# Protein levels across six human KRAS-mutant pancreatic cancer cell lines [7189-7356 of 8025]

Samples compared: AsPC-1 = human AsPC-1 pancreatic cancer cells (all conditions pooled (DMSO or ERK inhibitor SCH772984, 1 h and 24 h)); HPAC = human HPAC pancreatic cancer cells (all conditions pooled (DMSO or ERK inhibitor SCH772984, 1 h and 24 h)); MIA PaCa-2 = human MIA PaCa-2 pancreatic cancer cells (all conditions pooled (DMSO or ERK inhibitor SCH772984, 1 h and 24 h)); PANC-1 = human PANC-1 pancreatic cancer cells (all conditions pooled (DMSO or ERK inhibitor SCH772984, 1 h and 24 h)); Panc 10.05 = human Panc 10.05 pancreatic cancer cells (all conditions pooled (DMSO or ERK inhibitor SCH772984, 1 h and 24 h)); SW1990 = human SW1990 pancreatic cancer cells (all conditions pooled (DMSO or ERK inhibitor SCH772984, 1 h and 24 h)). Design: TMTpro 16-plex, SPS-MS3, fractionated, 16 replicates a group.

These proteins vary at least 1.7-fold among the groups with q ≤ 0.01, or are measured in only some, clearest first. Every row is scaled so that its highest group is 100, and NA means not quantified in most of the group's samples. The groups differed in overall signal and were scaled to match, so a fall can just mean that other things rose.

| gene | protein | AsPC-1 | HPAC | MIA PaCa-2 | PANC-1 | Panc 10.05 | SW1990 |
| --- | --- | --- | --- | --- | --- | --- | --- |
| PPME1 | Protein phosphatase methylesterase 1 | 69 | 56 | 54 | 100 | 44 | 46 |
| SMAD3 | Mothers against decapentaplegic homolog 3 | 85 | 44 | 60 | 100 | 72 | 52 |
| EMC8 | ER membrane protein complex subunit 8 | 72 | 87 | 44 | 78 | 89 | 100 |
| MAP3K7 | Mitogen-activated protein kinase kinase kinase 7 | 59 | 44 | 48 | 60 | 100 | 80 |
| CCNK | Cyclin-K | 50 | 71 | 59 | 100 | 100 | 44 |
| SNRNP40 | U5 small nuclear ribonucleoprotein 40 kDa protein | 44 | 59 | 100 | 53 | 54 | 91 |
| MAD1L1 | Mitotic spindle assembly checkpoint protein MAD1 | 72 | 44 | 100 | 73 | 49 | 84 |
| DARS1 | Aspartate--tRNA ligase, cytoplasmic | 63 | 44 | 54 | 55 | 100 | 76 |
| HAGH | Hydroxyacylglutathione hydrolase, mitochondrial | 44 | 52 | 96 | 77 | 100 | 87 |
| NAA10 | N-alpha-acetyltransferase 10 | 44 | 78 | 87 | 48 | 70 | 100 |
| IVD | Isovaleryl-CoA dehydrogenase, mitochondrial | 78 | 58 | 49 | 65 | 100 | 44 |
| SREK1 | Splicing regulatory glutamine/lysine-rich protein 1 | 61 | 67 | 100 | 44 | 58 | 86 |
| MCTS2 | Malignant T-cell-amplified sequence 2 | NA | NA | 80 | NA | 100 | 29 |
| NDUFB11 | NADH dehydrogenase [ubiquinone] 1 beta subcomplex subunit 11, mitochondrial | 44 | 98 | 76 | 100 | 86 | 89 |
| ZGPAT | Zinc finger CCCH-type with G patch domain-containing protein | 100 | 50 | 95 | 71 | 44 | 78 |
| ACTL6A | Actin-like protein 6A | 45 | 100 | 45 | 71 | 85 | 65 |
| RAB21 | Ras-related protein Rab-21 | 45 | 76 | 48 | 73 | 76 | 100 |
| UBA1 | Ubiquitin-like modifier-activating enzyme 1 | 74 | 45 | 89 | 52 | 100 | 82 |
| TTC19 | Tetratricopeptide repeat protein 19, mitochondrial | 44 | 100 | 79 | 45 | 84 | 57 |
| DNAJC7 | DnaJ homolog subfamily C member 7 | 62 | 85 | 100 | 45 | 72 | 95 |
| CNOT1 | CCR4-NOT transcription complex subunit 1 | 49 | 90 | 64 | 47 | 100 | 45 |
| KDM2A | Lysine-specific demethylase 2A | 52 | 100 | 63 | 77 | 67 | 45 |
| PCYT2 | Ethanolamine-phosphate cytidylyltransferase | 100 | 56 | 45 | 48 | 80 | 68 |
| PRPF4 | U4/U6 small nuclear ribonucleoprotein Prp4 | 61 | 80 | 88 | 45 | 100 | 98 |
| ACTR1A | Alpha-centractin | 45 | 73 | 83 | 78 | 100 | 45 |
| G3BP1 | Ras GTPase-activating protein-binding protein 1 | 56 | 68 | 86 | 45 | 47 | 100 |
| EIF3D | Eukaryotic translation initiation factor 3 subunit D | 100 | 73 | 54 | 91 | 45 | 85 |
| SHH/IHH | Sonic hedgehog protein | 100 | NA | 95 | 18 | NA | NA |
| PPAN | Suppressor of SWI4 1 homolog | 95 | 82 | 64 | 55 | 100 | 45 |
| MRPL11 | Large ribosomal subunit protein uL11m | 55 | 100 | 48 | 45 | 56 | 76 |
| MRPL24 | Large ribosomal subunit protein uL24m | 59 | 79 | 45 | 100 | 54 | 48 |
| PPP1R10 | Serine/threonine-protein phosphatase 1 regulatory subunit 10 | 75 | 89 | 100 | 70 | 76 | 45 |
| SLC47A1 | Multidrug and toxin extrusion protein 1 | NA | NA | 100 | 30 | NA | NA |
| DUSP3 | Dual specificity protein phosphatase 3 | 52 | 66 | 69 | 45 | 100 | 62 |
| PLEKHG1 | Pleckstrin homology domain-containing family G member 1 | 30 | NA | NA | NA | NA | 100 |
| PTRH2 | Peptidyl-tRNA hydrolase 2, mitochondrial | 45 | 88 | 66 | 100 | 59 | 75 |
| WDR74 | WD repeat-containing protein 74 | 100 | 52 | 64 | 55 | 82 | 45 |
| GTPBP4 | GTP-binding protein 4 | 61 | 48 | 100 | 76 | 45 | 78 |
| FUBP3 | Far upstream element-binding protein 3 | 51 | 52 | 79 | 45 | 100 | 50 |
| NPLOC4 | Nuclear protein localization protein 4 homolog | 45 | 57 | 59 | 90 | 100 | 100 |
| PLOD3 | Multifunctional procollagen lysine hydroxylase and glycosyltransferase LH3 | 100 | 45 | 98 | 88 | 49 | 90 |
| IRF7 | Interferon regulatory factor 7 | NA | 14 | NA | NA | NA | 100 |
| RPL4 | Large ribosomal subunit protein uL4 | 55 | 45 | 66 | 50 | 70 | 100 |
| ACTR3 | Actin-related protein 3 | 100 | 75 | 94 | 45 | 99 | 88 |
| ALG14 | UDP-N-acetylglucosamine transferase subunit ALG14 | 86 | 40 | NA | NA | NA | 100 |
| RBM14 | RNA-binding protein 14 | 45 | 89 | 54 | 60 | 100 | 91 |
| CLASP2 | CLIP-associating protein 2 | 100 | 45 | 96 | 90 | 80 | 61 |
| RBM39 | RNA-binding protein 39 | 87 | 96 | 95 | 45 | 74 | 100 |
| TMA7/TMA7B | Translation machinery-associated protein 7 | 100 | 52 | 45 | 100 | 63 | 56 |
| HSPA14 | Heat shock 70 kDa protein 14 | 100 | 45 | 78 | 54 | 52 | 57 |
| GAPDH | Glyceraldehyde-3-phosphate dehydrogenase | 54 | 84 | 67 | 47 | 100 | 45 |
| CEP170 | Centrosomal protein of 170 kDa | 70 | 51 | 61 | 86 | 45 | 100 |
| RUFY1 | RUN and FYVE domain-containing protein 1 | 47 | 60 | 63 | 100 | 45 | 64 |
| CDK12 | Cyclin-dependent kinase 12 | 70 | 50 | 53 | 45 | 100 | 66 |
| UBE2G2 | Ubiquitin-conjugating enzyme E2 G2 | 63 | 45 | 65 | 91 | 46 | 100 |
| CD47 | Leukocyte surface antigen CD47 | 45 | 63 | 49 | 65 | 65 | 100 |
| TBC1D23 | TBC1 domain family member 23 | 83 | 56 | 45 | 90 | 100 | 91 |
| RPS15A | Small ribosomal subunit protein uS8 | 64 | 48 | 62 | 53 | 100 | 45 |
| VCL | Vinculin | 45 | 55 | 53 | 100 | 60 | 66 |
| FKBP15 | FK506-binding protein 15 | 45 | 67 | 50 | 66 | 100 | 89 |
| SNAP23 | Synaptosomal-associated protein 23 | 99 | 46 | 45 | 63 | 62 | 100 |
| DYNC1H1 | Cytoplasmic dynein 1 heavy chain 1 | 51 | 77 | 49 | 58 | 45 | 100 |
| DOHH | Deoxyhypusine hydroxylase | 51 | 100 | 67 | 79 | 56 | 45 |
| YKT6 | Synaptobrevin homolog YKT6 | 100 | 60 | 48 | 52 | 59 | 45 |
| FTSJ3 | pre-rRNA 2'-O-ribose RNA methyltransferase FTSJ3 | 86 | 91 | 100 | 45 | 80 | 97 |
| EIF4A1 | Eukaryotic initiation factor 4A-I | 69 | 75 | 92 | 100 | 45 | 81 |
| ATP9B | Probable phospholipid-transporting ATPase IIB | NA | NA | 100 | 38 | NA | 73 |
| PIP4P2 | Type 2 phosphatidylinositol 4,5-bisphosphate 4-phosphatase | 39 | NA | NA | 69 | 100 | NA |
| ORC6 | Origin recognition complex subunit 6 | 27 | 38 | 100 | 22 | 21 | 64 |
| ACIN1 | Apoptotic chromatin condensation inducer in the nucleus | 79 | 100 | 61 | 68 | 45 | 94 |
| RB1 | Retinoblastoma-associated protein | 46 | 64 | 48 | 54 | 40 | 100 |
| SEC22B | Vesicle-trafficking protein SEC22b | 100 | 72 | 46 | 56 | 89 | 46 |
| PYCR1 | Pyrroline-5-carboxylate reductase 1, mitochondrial | 70 | 46 | 78 | 99 | 48 | 100 |
| YLPM1 | YLP motif-containing protein 1 | 50 | 46 | 73 | 76 | 100 | 71 |
| NDUFA9 | NADH dehydrogenase [ubiquinone] 1 alpha subcomplex subunit 9, mitochondrial | 51 | 98 | 100 | 75 | 46 | 72 |
| RRP8 | Ribosomal RNA-processing protein 8 | 91 | 46 | 100 | 87 | 77 | 61 |
| SELENOM | Selenoprotein M | NA | NA | 41 | 100 | NA | 32 |
| EXOSC6 | Exosome complex component MTR3 | 46 | 52 | 82 | 73 | 81 | 100 |
| MSH6 | DNA mismatch repair protein Msh6 | 56 | 67 | 94 | 46 | 74 | 100 |
| DYNC1LI1 | Cytoplasmic dynein 1 light intermediate chain 1 | 100 | 57 | 48 | 92 | 46 | 79 |
| HARS1 | Histidine--tRNA ligase, cytoplasmic | 46 | 72 | 67 | 83 | 54 | 100 |
| FBXO5 | F-box only protein 5 | NA | 19 | 92 | 100 | NA | 25 |
| PLIN3 | Perilipin-3 | 100 | 46 | 58 | 47 | 83 | 57 |
| NCAPD2 | Condensin complex subunit 1 | 46 | 90 | 74 | 53 | 83 | 100 |
| CHST11 | Carbohydrate sulfotransferase 11 | 72 | 100 | NA | NA | NA | 34 |
| DDX5 | Probable ATP-dependent RNA helicase DDX5 | 64 | 63 | 71 | 46 | 92 | 100 |
| SUPT7L | STAGA complex 65 subunit gamma | 51 | 46 | 86 | 89 | 57 | 100 |
| UBXN4 | UBX domain-containing protein 4 | 61 | 51 | 49 | 46 | 60 | 100 |
| IPO4 | Importin-4 | 54 | 80 | 93 | 69 | 46 | 100 |
| SPATS2L | SPATS2-like protein | 76 | 100 | 69 | 45 | 74 | 73 |
| SRRM1 | Serine/arginine repetitive matrix protein 1 | 65 | 100 | 96 | 96 | 46 | 80 |
| BRD8 | Bromodomain-containing protein 8 | 49 | 46 | 100 | 61 | 46 | 54 |
| ITCH | E3 ubiquitin-protein ligase Itchy homolog | 75 | 46 | 54 | 73 | 81 | 100 |
| RFX1 | MHC class II regulatory factor RFX1 | 62 | 60 | 100 | 46 | 93 | 52 |
| RPS2 | Small ribosomal subunit protein uS5 | 55 | 100 | 69 | 46 | 77 | 61 |
| WDR43 | WD repeat-containing protein 43 | 46 | 62 | 79 | 75 | 100 | 79 |
| HMGB1 | High mobility group protein B1 | 57 | 80 | 100 | 61 | 67 | 46 |
| AFF4 | AF4/FMR2 family member 4 | 59 | 46 | 100 | 71 | 57 | 49 |
| LRPPRC | Leucine-rich PPR motif-containing protein, mitochondrial | 100 | 64 | 46 | 81 | 80 | 88 |
| PSMC2 | 26S proteasome regulatory subunit 7 | 83 | 60 | 64 | 46 | 55 | 100 |
| DCTN5 | Dynactin subunit 5 | 86 | 67 | 55 | 82 | 100 | 46 |
| NCOA3 | Nuclear receptor coactivator 3 | 90 | 100 | 65 | 46 | 95 | 64 |
| MATN2 | Matrilin-2 | 33 | NA | NA | 38 | 100 | 51 |
| MITD1 | MIT domain-containing protein 1 | 100 | NA | 30 | NA | 86 | 100 |
| CKB | Creatine kinase B-type | NA | NA | NA | 30 | NA | 100 |
| SELENOK | Selenoprotein K | 57 | 96 | 60 | 100 | NA | 41 |
| PURA | Transcriptional activator protein Pur-alpha | 100 | 64 | 54 | 46 | 89 | 47 |
| LMAN2L | VIP36-like protein | 90 | 48 | 90 | 79 | 46 | 100 |
| CUL1 | Cullin-1 | 56 | 46 | 58 | 55 | 63 | 100 |
| SRP14 | Signal recognition particle 14 kDa protein | 46 | 51 | 100 | 63 | 63 | 55 |
| RPS24 | Small ribosomal subunit protein eS24 | 69 | 68 | 90 | 46 | 100 | 76 |
| DDX52 | Probable ATP-dependent RNA helicase DDX52 | 80 | 54 | 80 | 52 | 100 | 46 |
| CSNK2A1/CSNK2A3 | Casein kinase II subunit alpha | 100 | 74 | 99 | 98 | 64 | 46 |
| SSB | Lupus La protein | 71 | 100 | 92 | 81 | 78 | 46 |
| PMPCB | Mitochondrial-processing peptidase subunit beta | 88 | 47 | 58 | 46 | 65 | 100 |
| MLH1 | DNA mismatch repair protein Mlh1 | 77 | 70 | 55 | 100 | 46 | 72 |
| SCAMP1 | Secretory carrier-associated membrane protein 1 | 70 | 100 | 91 | 71 | 79 | 46 |
| NDUFS6 | NADH dehydrogenase [ubiquinone] iron-sulfur protein 6, mitochondrial | 46 | 51 | 57 | 52 | 52 | 100 |
| NUP93 | Nuclear pore complex protein Nup93 | 58 | 55 | 84 | 46 | 100 | 81 |
| DHX35 | Probable ATP-dependent RNA helicase DHX35 | 46 | 56 | 60 | 62 | 100 | 55 |
| PXN | Paxillin | 83 | 47 | 53 | 100 | 46 | 62 |
| ATP6V1H | V-type proton ATPase subunit H | 74 | 64 | 88 | 46 | 100 | 85 |
| TRIM26 | Tripartite motif-containing protein 26 | 90 | 46 | 69 | 47 | 66 | 100 |
| PDHB | Pyruvate dehydrogenase E1 component subunit beta, mitochondrial | 100 | 65 | 46 | 83 | 77 | 69 |
| ST3GAL2 | CMP-N-acetylneuraminate-beta-galactosamide-alpha-2,3-sialyltransferase 2 | 32 | NA | NA | 100 | NA | NA |
| COL6A2 | Collagen alpha-2(VI) chain | 36 | NA | NA | NA | 100 | 54 |
| CAPNS1 | Calpain small subunit 1 | 54 | 100 | 91 | 53 | 53 | 47 |
| ATG4C | Cysteine protease ATG4C | NA | 39 | NA | NA | 100 | NA |
| PAFAH1B3 | Platelet-activating factor acetylhydrolase IB subunit alpha1 | 68 | 100 | 68 | 57 | 47 | 89 |
| IPO9 | Importin-9 | 100 | 95 | 47 | 69 | 76 | 74 |
| CDC42EP3 | Cdc42 effector protein 3 | NA | 23 | 100 | NA | 40 | 35 |
| MLST8 | Target of rapamycin complex subunit LST8 | 100 | 47 | 77 | 75 | 95 | 68 |
| CUL7 | Cullin-7 | NA | NA | 100 | 92 | 89 | 45 |
| PSMD1 | 26S proteasome non-ATPase regulatory subunit 1 | 62 | 78 | 60 | 81 | 47 | 100 |
| DIDO1 | Death-inducer obliterator 1 | 80 | 100 | 58 | 84 | 73 | 47 |
| STT3A | Dolichyl-diphosphooligosaccharide--protein glycosyltransferase subunit STT3A | 94 | 62 | 47 | 100 | 52 | 67 |
| INTS1 | Integrator complex subunit 1 | 80 | 69 | 47 | 100 | 51 | 93 |
| SND1 | Staphylococcal nuclease domain-containing protein 1 | 70 | 58 | 47 | 50 | 56 | 100 |
| FCF1 | rRNA-processing protein FCF1 homolog | 60 | 84 | 100 | 52 | 55 | 47 |
| CENPF | Centromere protein F | 37 | 38 | 88 | 100 | 45 | 57 |
| ITGB1 | Integrin beta-1 | 100 | 72 | 47 | 72 | 50 | 73 |
| DHX15 | ATP-dependent RNA helicase DHX15 | 65 | 69 | 47 | 47 | 100 | 55 |
| POLR2J/POLR2J3/POLR2J2 | DNA-directed RNA polymerase II subunit RPB11-a | 47 | 97 | 86 | 96 | 94 | 100 |
| PSMC5 | 26S proteasome regulatory subunit 8 | 47 | 64 | 53 | 52 | 49 | 100 |
| EIF3C/EIF3CL | Eukaryotic translation initiation factor 3 subunit C | 87 | 47 | 78 | 75 | 100 | 71 |
| LMNB1 | Lamin-B1 | 47 | 83 | 68 | 47 | 100 | 97 |
| INTS3 | Integrator complex subunit 3 | 100 | 70 | 56 | 69 | 84 | 47 |
| PANK1 | Pantothenate kinase 1 | NA | 79 | 100 | 37 | NA | 81 |
| LARP7 | La-related protein 7 | 60 | 79 | 60 | 47 | 100 | 54 |
| PDCD11 | Protein RRP5 homolog | 72 | 61 | 83 | 100 | 75 | 47 |
| SNRNP70 | U1 small nuclear ribonucleoprotein 70 kDa | 47 | 60 | 62 | 71 | 100 | 57 |
| RPL15 | Large ribosomal subunit protein eL15 | 47 | 55 | 58 | 75 | 67 | 100 |
| GCC1 | GRIP and coiled-coil domain-containing protein 1 | 49 | 57 | 47 | 64 | 78 | 100 |
| PICALM | Phosphatidylinositol-binding clathrin assembly protein | 47 | 85 | 82 | 71 | 100 | 52 |
| UBR4 | E3 ubiquitin-protein ligase UBR4 | 100 | 76 | 47 | 88 | 85 | 62 |
| AQR | RNA helicase aquarius | 92 | 100 | 81 | 53 | 94 | 47 |
| THUMPD3 | tRNA (guanine(6)-N(2))-methyltransferase THUMP3 | 63 | 100 | 55 | 76 | 82 | 47 |
| DDX6 | Probable ATP-dependent RNA helicase DDX6 | 47 | 84 | 79 | 58 | 95 | 100 |
| TGOLN2 | Trans-Golgi network integral membrane protein 2 | 63 | 51 | 52 | 97 | 100 | 47 |
| HSP90AB1 | Heat shock protein HSP 90-beta | 54 | 47 | 57 | 76 | 100 | 82 |
| YY1 | Transcriptional repressor protein YY1 | 51 | 60 | 69 | 47 | 48 | 100 |
| TRIP13 | Pachytene checkpoint protein 2 homolog | 48 | 100 | 93 | 47 | 55 | 48 |
| RPS26/RPS26P11 | Small ribosomal subunit protein eS26 | 47 | 75 | 82 | 66 | 53 | 100 |
| KIF2C | Kinesin-like protein KIF2C | 39 | 100 | 46 | 74 | 64 | 47 |
| TMEM208 | Transmembrane protein 208 | 38 | 73 | NA | NA | 100 | 25 |
| ADO | 2-aminoethanethiol dioxygenase | 100 | 47 | 71 | 83 | 52 | 76 |
| POLR1D | DNA-directed RNA polymerases I and III subunit RPAC2 | 64 | 47 | 52 | 72 | 79 | 100 |
| Q6ZSR9 | Uncharacterized protein FLJ45252 | 48 | 94 | 64 | 100 | 85 | 47 |